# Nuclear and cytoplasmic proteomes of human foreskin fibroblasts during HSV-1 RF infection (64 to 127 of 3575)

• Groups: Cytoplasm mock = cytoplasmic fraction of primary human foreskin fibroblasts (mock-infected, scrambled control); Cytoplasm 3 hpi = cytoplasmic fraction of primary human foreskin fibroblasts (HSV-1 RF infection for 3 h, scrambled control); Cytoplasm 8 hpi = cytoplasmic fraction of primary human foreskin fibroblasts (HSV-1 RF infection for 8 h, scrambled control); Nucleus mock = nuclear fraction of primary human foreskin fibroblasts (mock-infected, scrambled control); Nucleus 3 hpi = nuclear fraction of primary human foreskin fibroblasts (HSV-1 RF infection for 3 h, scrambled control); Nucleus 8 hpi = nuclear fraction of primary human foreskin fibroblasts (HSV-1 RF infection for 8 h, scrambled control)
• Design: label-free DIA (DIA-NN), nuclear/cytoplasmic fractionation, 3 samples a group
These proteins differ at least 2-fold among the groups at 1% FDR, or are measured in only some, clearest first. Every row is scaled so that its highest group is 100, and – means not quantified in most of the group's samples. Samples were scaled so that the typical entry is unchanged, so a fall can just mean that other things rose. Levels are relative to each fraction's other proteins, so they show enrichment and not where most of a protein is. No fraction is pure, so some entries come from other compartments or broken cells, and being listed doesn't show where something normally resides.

| gene | name | Cytoplasm mock | Cytoplasm 3 hpi | Cytoplasm 8 hpi | Nucleus mock | Nucleus 3 hpi | Nucleus 8 hpi |
| --- | --- | --- | --- | --- | --- | --- | --- |
| GATAD2B | Transcriptional repressor p66-beta | 2 | 3 | 8 | 91 | 100 | 44 |
| NAT10 | RNA cytidine acetyltransferase | 2 | <1 | 4 | 89 | 100 | 77 |
| SNU13 | NHP2-like protein 1 | 2 | 2 | 3 | 92 | 100 | 83 |
| RRP12 | RRP12-like protein | 2 | 2 | 7 | 91 | 100 | 49 |
| SMARCA5 | SWI/SNF-related matrix-associated actin-dependent regulator of chromatin subfamily A member 5 | 3 | 3 | 5 | 88 | 100 | 64 |
| HNRNPH3 | Heterogeneous nuclear ribonucleoprotein H3 | 3 | 3 | 4 | 84 | 100 | 93 |
| PSPC1 | Paraspeckle component 1 | 3 | 3 | 5 | 88 | 100 | 76 |
| MAGOH/MAGOHB | Protein mago nashi homolog | 4 | 3 | 6 | 76 | 100 | 87 |
| PRPF19 | Pre-mRNA-processing factor 19 | 3 | 4 | 8 | 94 | 100 | 49 |
| ANPEP | Aminopeptidase N | 3 | 3 | 4 | 74 | 84 | 100 |
| NEXN | Nexilin | 2 | 2 | 2 | 90 | 89 | 100 |
| CACNA2D1 | Voltage-dependent calcium channel subunit alpha-2/delta-1 | 4 | 3 | 3 | 77 | 89 | 100 |
| GATAD2A | Transcriptional repressor p66-alpha | 2 | 1 | 6 | 93 | 100 | 38 |
| SMARCD2 | SWI/SNF-related matrix-associated actin-dependent regulator of chromatin subfamily D member 2 | 2 | 3 | 9 | 93 | 100 | 40 |
| FLOT1 | Flotillin-1 | 4 | 4 | 4 | 84 | 88 | 100 |
| THOC6 | THO complex subunit 6 | 2 | – | 3 | 84 | 100 | 84 |
| FKBP1A | Peptidyl-prolyl cis-trans isomerase FKBP1A | 95 | 100 | 93 | 3 | 4 | 8 |
| NOP16 | Nucleolar protein 16 | 4 | 3 | 5 | 100 | 99 | 71 |
| GSTO1 | Glutathione S-transferase omega-1 | 97 | 100 | 95 | 2 | 3 | 4 |
| DDX56 | Probable ATP-dependent RNA helicase DDX56 | 3 | 1 | 4 | 95 | 100 | 78 |
| CSTF3 | Cleavage stimulation factor subunit 3 | 3 | 6 | 10 | 100 | 81 | 46 |
| TBL3 | Transducin beta-like protein 3 | 2 | <1 | 2 | 83 | 100 | 99 |
| RANBP2 | E3 SUMO-protein ligase RanBP2 | 4 | 3 | 2 | 85 | 91 | 100 |
| PABPN1 | Polyadenylate-binding protein 2 | 2 | 2 | 4 | 100 | 83 | 91 |
| HEATR1 | HEAT repeat-containing protein 1 | 3 | 3 | 2 | 88 | 100 | 91 |
| NUP93 | Nuclear pore complex protein Nup93 | 4 | 4 | 4 | 71 | 84 | 100 |
| PRPF8 | Pre-mRNA-processing-splicing factor 8 | 4 | 4 | 9 | 97 | 100 | 43 |
| SEMA7A | Semaphorin-7A | 3 | 3 | 3 | 100 | 94 | 69 |
| LIMA1 | LIM domain and actin-binding protein 1 | 4 | 4 | 4 | 92 | 100 | 99 |
| RALY | RNA-binding protein Raly | – | – | 1 | 84 | 100 | 91 |
| SNRPA1 | U2 small nuclear ribonucleoprotein A' | 3 | 4 | 9 | 99 | 100 | 47 |
| SNRNP200 | U5 small nuclear ribonucleoprotein 200 kDa helicase | 4 | 4 | 9 | 100 | 97 | 44 |
| H3-7 | Histone H3-7 | – | <1 | – | 91 | 87 | 100 |
| NUP98 | Nuclear pore complex protein Nup98-Nup96 | 4 | 4 | 4 | 78 | 84 | 100 |
| SUN1 | SUN domain-containing protein 1 | 1 | – | – | 85 | 98 | 100 |
| NUP160 | Nuclear pore complex protein Nup160 | 3 | 3 | 4 | 69 | 82 | 100 |
| SF3B2 | Splicing factor 3B subunit 2 | 4 | 4 | 8 | 100 | 98 | 45 |
| NUP153 | Nuclear pore complex protein Nup153 | 2 | 4 | 4 | 82 | 99 | 100 |
| NUP133 | Nuclear pore complex protein Nup133 | 4 | 3 | 4 | 76 | 84 | 100 |
| DBN1 | Drebrin | 3 | 3 | 3 | 96 | 90 | 100 |
| SARNP | SAP domain-containing ribonucleoprotein | 3 | 4 | 6 | 100 | 98 | 57 |
| H1-10 | Histone H1.10 | 3 | 3 | 7 | 98 | 100 | 59 |
| MME | Neprilysin | 4 | 5 | 5 | 100 | 97 | 100 |
| TCIRG1 | V-type proton ATPase 116 kDa subunit a 3 | 4 | 4 | 5 | 88 | 91 | 100 |
| KRT18 | Keratin, type I cytoskeletal 18 | 3 | 2 | 8 | 74 | 83 | 100 |
| NPM1 | Nucleophosmin | 3 | 5 | 9 | 88 | 100 | 57 |
| SF3B3 | Splicing factor 3B subunit 3 | 4 | 4 | 9 | 94 | 100 | 44 |
| EFTUD2 | 116 kDa U5 small nuclear ribonucleoprotein component | 4 | 5 | 9 | 100 | 99 | 43 |
| NUP35 | Nucleoporin NUP35 | 3 | 2 | 3 | 77 | 86 | 100 |
| NIFK | MKI67 FHA domain-interacting nucleolar phosphoprotein | 2 | 4 | 5 | 100 | 98 | 90 |
| RRP9 | U3 small nucleolar RNA-interacting protein 2 | 4 | 5 | 6 | 78 | 90 | 100 |
| GPRC5A | Retinoic acid-induced protein 3 | 5 | 5 | 5 | 85 | 95 | 100 |
| ERH | Enhancer of rudimentary homolog | 2 | 3 | 5 | 100 | 99 | 91 |
| ARL6IP6 | ADP-ribosylation factor-like protein 6-interacting protein 6 | 1 | – | – | 73 | 76 | 100 |
| S100A4 | Protein S100-A4 | 97 | 100 | 94 | 4 | 5 | 7 |
| CYBRD1 | Plasma membrane ascorbate-dependent reductase CYBRD1 | 3 | 3 | 3 | 76 | 69 | 100 |
| H2AC20/H2AC18 | Histone H2A type 2-C | <1 | <1 | 1 | 53 | 82 | 100 |
| CPSF4 | Cleavage and polyadenylation specificity factor subunit 4 | 2 | 2 | 5 | 94 | 100 | 69 |
| RBM8A | RNA-binding protein 8A | 4 | 2 | 5 | 84 | 92 | 100 |
| PRPF6 | Pre-mRNA-processing factor 6 | 4 | 5 | 9 | 99 | 100 | 52 |
| MTA2 | Metastasis-associated protein MTA2 | 4 | 4 | 9 | 97 | 100 | 41 |
| SENP3 | Sentrin-specific protease 3 | – | – | 2 | 88 | 100 | 77 |
| C11orf98 | Uncharacterized protein C11orf98 | 3 | 3 | 6 | 95 | 100 | 66 |
| PI4KA | Phosphatidylinositol 4-kinase alpha | 4 | 3 | 4 | 85 | 97 | 100 |